Protein levels in mouse epididymal white fat across high-fat feeding and diet-induced weight loss [1-224 of 674]

Epididymal (visceral) white adipose tissue was taken from mice fed regular chow for 8 weeks, a high-fat diet for 4 or 8 weeks, or a high-fat diet for 4 weeks followed by 4 weeks of chow to induce weight loss. In obesity, white fat undergoes chronic inflammation with macrophage infiltration, plus extracellular matrix build-up and fibrosis. The switch-back group tests whether the tissue recovers once fat mass falls.

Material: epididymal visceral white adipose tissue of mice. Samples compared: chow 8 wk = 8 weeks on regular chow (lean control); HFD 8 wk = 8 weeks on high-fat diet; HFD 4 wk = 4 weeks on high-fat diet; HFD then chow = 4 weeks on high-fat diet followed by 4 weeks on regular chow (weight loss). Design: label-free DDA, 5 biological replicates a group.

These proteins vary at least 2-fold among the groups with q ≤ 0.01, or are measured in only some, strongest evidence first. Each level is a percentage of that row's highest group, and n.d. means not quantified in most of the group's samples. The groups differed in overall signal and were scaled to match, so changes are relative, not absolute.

gene name	description	chow 8 wk	HFD 8 wk	HFD 4 wk	HFD then chow
Arhgap25	Rho GTPase-activating protein 25	2	98	77	100
Phgdh	D-3-phosphoglycerate dehydrogenase	100	4	18	11
Col12a1	Collagen alpha-1(XII) chain	2	100	18	92
Ptpn6	Tyrosine-protein phosphatase non-receptor type 6	2	61	46	100
Siglec1	Sialoadhesin	5	100	68	89
Hk3	Hexokinase-3	3	100	53	83
Anapc1	Anaphase-promoting complex subunit 1	100	2	4	2
Folh1	Glutamate carboxypeptidase 2	100	n.d.	4	2
Ctss	Cathepsin S	4	75	37	100
Ca3	Carbonic anhydrase 3	100	6	11	8
Aldh3b2	Aldehyde dehydrogenase family 3 member B2	100	3	20	8
Enpep	Glutamyl aminopeptidase	100	5	14	6
Myo1e	Unconventional myosin-Ie	8	100	66	99
Pck1	Phosphoenolpyruvate carboxykinase, cytosolic [GTP]	100	25	15	3
Gstz1	Maleylacetoacetate isomerase	100	8	22	11
Capg	Macrophage-capping protein	9	83	66	100
Hmox1	Heme oxygenase 1	5	44	59	100
Flnc	Filamin-C	5	100	76	62
Hcls1	Hematopoietic lineage cell-specific protein	4	100	45	52
Ptgr1	Prostaglandin reductase 1	1	71	32	100
Gaa	Lysosomal alpha-glucosidase	5	100	36	81
Lgmn	Legumain	12	72	61	100
Itgb2	Integrin beta-2	13	72	48	100
Lyz2	Lysozyme C-2	6	54	26	100
Npl	N-acetylneuraminate lyase	6	100	56	67
Myo5a	Unconventional myosin-Va	4	32	57	100
Nceh1	Neutral cholesterol ester hydrolase 1	6	100	58	89
Skap2	Src kinase-associated phosphoprotein 2	n.d.	100	2	66
Reep6	Receptor expression-enhancing protein 6	100	9	8	5
Cotl1	Coactosin-like protein	8	75	46	100
Nes	Nestin	4	100	54	66
Ckb	Creatine kinase B-type	15	100	71	100
Emilin1	EMILIN-1	11	100	51	70
Steap4	Metalloreductase STEAP4	100	5	19	8
Arhgef1	Rho guanine nucleotide exchange factor 1	5	100	37	62
Ivd	Isovaleryl-CoA dehydrogenase, mitochondrial	100	5	5	4
Psap	Prosaposin	8	82	55	100
Sh3bgrl3	SH3 domain-binding glutamic acid-rich-like protein 3	7	100	71	88
Fcgr3	Low affinity immunoglobulin gamma Fc region receptor III	6	100	53	78
Ppp1r9b	Neurabin-2	5	100	54	94
Acaca	Acetyl-CoA carboxylase 1	100	8	15	11
Syk	Tyrosine-protein kinase SYK	5	97	96	100
Gusb	Beta-glucuronidase	6	47	67	100
Umps	Uridine 5'-monophosphate synthase	8	100	60	78
Npr3	Atrial natriuretic peptide receptor 3	100	9	23	7
Fasn	Fatty acid synthase	100	20	36	12
Btk	Tyrosine-protein kinase BTK	7	100	35	84
Abcd2	ATP-binding cassette sub-family D member 2	100	10	18	10
S100a4	Protein S100-A4	11	100	40	89
Akap12	A-kinase anchor protein 12	100	13	31	14
Clic1	Chloride intracellular channel protein 1	14	100	67	99
Art3	Ecto-ADP-ribosyltransferase 3	100	14	31	12
Cd14	Monocyte differentiation antigen CD14	11	100	66	72
Fermt3	Fermitin family homolog 3	13	100	65	93
Lipe	Hormone-sensitive lipase	100	15	24	14
Ctsd	Cathepsin D	11	79	49	100
Myof	Myoferlin	18	96	69	100
Lcp1	Plastin-2	15	100	67	97
Pygb	Glycogen phosphorylase, brain form	100	22	21	18
Plin4	Perilipin-4	100	15	29	18
Itih5	Inter-alpha-trypsin inhibitor heavy chain H5	100	10	28	10
Plin1	Perilipin-1	100	14	35	14
Aldh6a1	Methylmalonate-semialdehyde/malonate-semialdehyde dehydrogenase [acylating], mitochondrial	100	12	23	16
Plekho2	Pleckstrin homology domain-containing family O member 2	14	85	100	97
Cavin2	Caveolae-associated protein 2	100	16	44	10
Rgcc	Regulator of cell cycle RGCC	100	19	20	6
Plcd1	1-phosphatidylinositol 4,5-bisphosphate phosphodiesterase delta-1	100	12	15	8
Stab1	Stabilin-1	10	100	51	73
Niban2	Protein Niban 2	15	92	69	100
Akr1b8	Aldose reductase-related protein 2	10	81	41	100
Sgcb	Beta-sarcoglycan	100	n.d.	5	n.d.
Rab11fip5	Rab11 family-interacting protein 5	5	100	62	82
Ehd3	EH domain-containing protein 3	100	n.d.	10	6
Sdcbp	Syntenin-1	9	100	51	93
Aldh1l1	Cytosolic 10-formyltetrahydrofolate dehydrogenase	100	12	37	15
Ctsa	Lysosomal protective protein	5	77	66	100
Apobr	Apolipoprotein B receptor	7	100	31	95
Ptprc	Receptor-type tyrosine-protein phosphatase C	10	70	57	100
Hspa12a	Heat shock 70 kDa protein 12A	100	7	27	6
Adipoq	Adiponectin	100	8	22	11
Creg1	Protein CREG1	7	77	70	100
Hspa12b	Heat shock 70 kDa protein 12B	100	22	26	6
Cyb5a	Cytochrome b5	100	11	31	29
Lipa	Lysosomal acid lipase/cholesteryl ester hydrolase	7	100	92	77
Coro1a	Coronin-1A	16	95	57	100
Itga6	Integrin alpha-6	100	9	37	10
Col4a1	Collagen alpha-1(IV) chain	100	5	53	13
Gpt	Alanine aminotransferase 1	100	13	37	17
Aacs	Acetoacetyl-CoA synthetase	100	14	8	10
Iqgap1	Ras GTPase-activating-like protein IQGAP1	21	93	72	100
Txnrd1	Thioredoxin reductase 1, cytoplasmic	15	76	62	100
Myo1c	Unconventional myosin-Ic	100	22	35	20
Xrn2	5'-3' exoribonuclease 2	6	92	46	100
Snrpd2	Small nuclear ribonucleoprotein Sm D2	9	83	100	91
Icam1	Intercellular adhesion molecule 1	9	100	64	77
Palm	Paralemmin-1	100	8	34	17
Npm1	Nucleophosmin	11	82	44	100
Elmo2	Engulfment and cell motility protein 2	14	74	52	100
Tmem165	Putative divalent cation/proton antiporter TMEM165	10	57	47	100
Ces1d	Carboxylesterase 1D	100	17	16	16
Cavin3	Caveolae-associated protein 3	100	18	53	14
Mcam	Cell surface glycoprotein MUC18	100	24	48	17
Prxl2b	Prostamide/prostaglandin F synthase	100	31	40	7
Arhgdib	Rho GDP-dissociation inhibitor 2	21	88	61	100
Orm1	Alpha-1-acid glycoprotein 1	100	6	15	21
Prcp	Lysosomal Pro-X carboxypeptidase	13	94	53	100
Bgn	Biglycan	24	100	58	92
Esd	S-formylglutathione hydrolase	18	79	50	100
Galns	N-acetylgalactosamine-6-sulfatase	7	73	23	100
Hmga1	High mobility group protein HMG-I/HMG-Y	16	80	71	100
Numa1	Nuclear mitotic apparatus protein 1	14	71	79	100
Col15a1	Collagen alpha-1(XV) chain	100	25	41	21
Atp1b3	Sodium/potassium-transporting ATPase subunit beta-3	100	7	23	24
Scpep1	Retinoid-inducible serine carboxypeptidase	13	69	60	100
Dock2	Dedicator of cytokinesis protein 2	17	100	59	92
Serpinc1	Antithrombin-III	100	8	46	20
Pdk4	[Pyruvate dehydrogenase (acetyl-transferring)] kinase isozyme 4, mitochondrial	n.d.	26	100	5
Hal	Histidine ammonia-lyase	20	83	55	100
Sgcd	Delta-sarcoglycan	100	n.d.	29	12
Ehd2	EH domain-containing protein 2	100	24	45	23
Aoc3	Amine oxidase [copper-containing] 3	100	33	29	17
Uap1l1	UDP-N-acetylhexosamine pyrophosphorylase-like protein 1	21	100	66	89
Prkar1a	cAMP-dependent protein kinase type I-alpha regulatory subunit	13	62	90	100
Fbln2	Fibulin-2	15	74	100	80
Itgam	Integrin alpha-M	17	45	41	100
Fgf1	Fibroblast growth factor 1	100	15	32	9
Ywhah	14-3-3 protein eta	16	91	60	100
Ppp2r5a	Serine/threonine-protein phosphatase 2A 56 kDa regulatory subunit alpha isoform	100	8	35	17
Akr1b7	Aldo-keto reductase family 1 member B7	8	86	40	100
Gpt2	Alanine aminotransferase 2	100	n.d.	24	7
Cndp2	Cytosolic non-specific dipeptidase	26	100	62	93
Gstk1	Glutathione S-transferase kappa 1	100	13	46	8
Dpp7	Dipeptidyl peptidase 2	17	92	66	100
Lgals3	Galectin-3	15	50	67	100
Dbt	Lipoamide acyltransferase component of branched-chain alpha-keto acid dehydrogenase complex, mitochondrial	100	13	34	31
Ermp1	Endoplasmic reticulum metallopeptidase 1	100	12	26	15
Prdx4	Peroxiredoxin-4	17	75	43	100
P4ha1	Prolyl 4-hydroxylase subunit alpha-1	14	100	42	70
Postn	Periostin	21	100	62	72
Dab2	Disabled homolog 2	23	93	72	100
Acly	ATP-citrate synthase	100	18	25	18
Trmu	Mitochondrial tRNA-specific 2-thiouridylase 1	10	n.d.	63	100
Fmo1	Flavin-containing monooxygenase 1	100	16	27	16
Rras	Ras-related protein R-Ras	100	12	34	20
Mpeg1	Macrophage-expressed gene 1 protein	7	50	40	100
Agpat2	1-acyl-sn-glycerol-3-phosphate acyltransferase beta	100	18	64	12
Lpin1	Phosphatidate phosphatase LPIN1	100	24	55	9
Mccc1	Methylcrotonoyl-CoA carboxylase subunit alpha, mitochondrial	100	10	43	27
Csad	Cysteine sulfinic acid decarboxylase	100	23	36	8
Ppt1	Palmitoyl-protein thioesterase 1	25	100	50	97
Gstm2	Glutathione S-transferase Mu 2	100	14	44	16
Cbr3	Carbonyl reductase [NADPH] 3	21	62	65	100
Prkaca	cAMP-dependent protein kinase catalytic subunit alpha	100	30	40	18
Fnta	Protein farnesyltransferase/geranylgeranyltransferase type-1 subunit alpha	100	32	46	13
Psat1	Phosphoserine aminotransferase	100	17	26	22
Selenbp1/Selenbp2	Methanethiol oxidase	100	23	26	21
Echs1	Enoyl-CoA hydratase, mitochondrial	100	15	47	29
Got1	Aspartate aminotransferase, cytoplasmic	16	100	36	100
Prxl2a	Peroxiredoxin-like 2A	100	16	62	23
Clybl	Citramalyl-CoA lyase, mitochondrial	100	46	30	14
Sorbs1	Sorbin and SH3 domain-containing protein 1	100	30	51	22
Echdc2	Enoyl-CoA hydratase domain-containing protein 2, mitochondrial	100	9	31	23
Kcnab2	Voltage-gated potassium channel subunit beta-2	8	100	29	99
Ptpre	Receptor-type tyrosine-protein phosphatase epsilon	5	82	100	97
Dennd4c	DENN domain-containing protein 4C	13	74	27	100
Coro7	Coronin-7	16	86	62	100
Atl2	Atlastin-2	100	23	31	18
Fkbp15	FK506-binding protein 15	10	74	55	100
Arhgef2	Rho guanine nucleotide exchange factor 2	12	100	72	76
Sncg	Gamma-synuclein	100	28	48	36
Bckdha	2-oxoisovalerate dehydrogenase subunit alpha, mitochondrial	100	22	28	20
Uqcr10	Cytochrome b-c1 complex subunit 9	100	n.d.	n.d.	3
Mccc2	Methylcrotonoyl-CoA carboxylase beta chain, mitochondrial	100	10	34	18
Pc	Pyruvate carboxylase, mitochondrial	100	34	49	22
Ptk2b	Protein-tyrosine kinase 2-beta	17	97	42	100
Cavin1	Caveolae-associated protein 1	100	35	63	26
Mmut	Methylmalonyl-CoA mutase, mitochondrial	100	18	37	22
Rtn2	Reticulon-2	100	5	24	9
Itga5	Integrin alpha-5	16	100	58	70
Washc2	WASH complex subunit 2	15	100	69	88
Col14a1	Collagen alpha-1(XIV) chain	24	100	69	62
Sh3glb2	Endophilin-B2	100	30	47	19
Maob	Amine oxidase [flavin-containing] B	100	21	20	17
Cd44	CD44 antigen	22	87	50	100
Bcam	Basal cell adhesion molecule	100	9	53	31
Prdx1	Peroxiredoxin-1	17	35	36	100
Pld4	5'-3' exonuclease PLD4	13	70	63	100
Ndufv1	NADH dehydrogenase [ubiquinone] flavoprotein 1, mitochondrial	100	19	25	21
Rps12	Small ribosomal subunit protein eS12	15	100	48	100
Acad11	Acyl-CoA dehydrogenase family member 11	100	10	39	33
Cmbl	Carboxymethylenebutenolidase homolog	100	19	38	14
Rasip1	Ras-interacting protein 1	100	32	73	10
Gpld1	Phosphatidylinositol-glycan-specific phospholipase D	100	19	52	10
Cd1d1	Antigen-presenting glycoprotein CD1d1	100	15	32	10
Pcca	Propionyl-CoA carboxylase alpha chain, mitochondrial	100	25	38	23
Gclm	Glutamate--cysteine ligase regulatory subunit	13	63	35	100
Pepd	Xaa-Pro dipeptidase	29	100	65	89
Hint2	Adenosine 5'-monophosphoramidase HINT2	100	36	34	20
Palmd	Palmdelphin	100	12	45	14
Rftn1	Raftlin	16	100	74	51
Ckap4	Cytoskeleton-associated protein 4	25	100	70	97
Hibch	3-hydroxyisobutyryl-CoA hydrolase, mitochondrial	100	24	37	27
Tpd52	Tumor protein D52	13	71	46	100
Cdc42ep1	Cdc42 effector protein 1	100	n.d.	9	n.d.
Lama4	Laminin subunit alpha-4	100	43	58	30
Pkm	Pyruvate kinase PKM	32	85	62	100
Man2b1	Lysosomal alpha-mannosidase	14	100	67	78
Pxdn	Peroxidasin homolog	12	64	100	10
Rab3il1	Guanine nucleotide exchange factor for Rab-3A	17	100	54	66
Hspa1a/Hspa1b	Heat shock 70 kDa protein 1A	21	49	58	100
Dag1	Dystroglycan 1	100	31	42	16
Anpep	Aminopeptidase N	31	92	89	100
Akt2	RAC-beta serine/threonine-protein kinase	100	25	38	11
Chd4	Chromodomain-helicase-DNA-binding protein 4	9	100	60	90
Ptpn11	Tyrosine-protein phosphatase non-receptor type 11	100	9	32	18
Nudt7	Peroxisomal coenzyme A diphosphatase NUDT7	100	18	59	13
Npc1	NPC intracellular cholesterol transporter 1	11	66	52	100
Syap1	Synapse-associated protein 1	100	26	63	26
Pkn1	Serine/threonine-protein kinase N1	14	100	43	48
Gsta4	Glutathione S-transferase A4	100	15	28	26
Sult1a1	Sulfotransferase 1A1	100	n.d.	17	n.d.
Atp6v1b2	V-type proton ATPase subunit B, brain isoform	33	92	69	100
Mgll	Monoglyceride lipase	100	50	81	23
Pgm1	Phosphoglucomutase-1	100	18	32	15

Macrophage and lysosomal proteins such as cathepsin S, lysozyme C-2, integrin beta-2, Ptpn6 and legumain are low on chow, high after high-fat feeding, and stay high or rise further after the return to chow. Carbonic anhydrase 3, PEPCK-C (Pck1) and Phgdh peak in lean chow-fed fat and fall with high-fat feeding. Collagen XII is nearly as high after weight loss as after 8 weeks of high-fat feeding, and well above its level after 4 weeks of high-fat feeding. Because this is whole tissue, part of these differences reflects a shift in cell composition, especially immune-cell infiltration, rather than changes within adipocytes.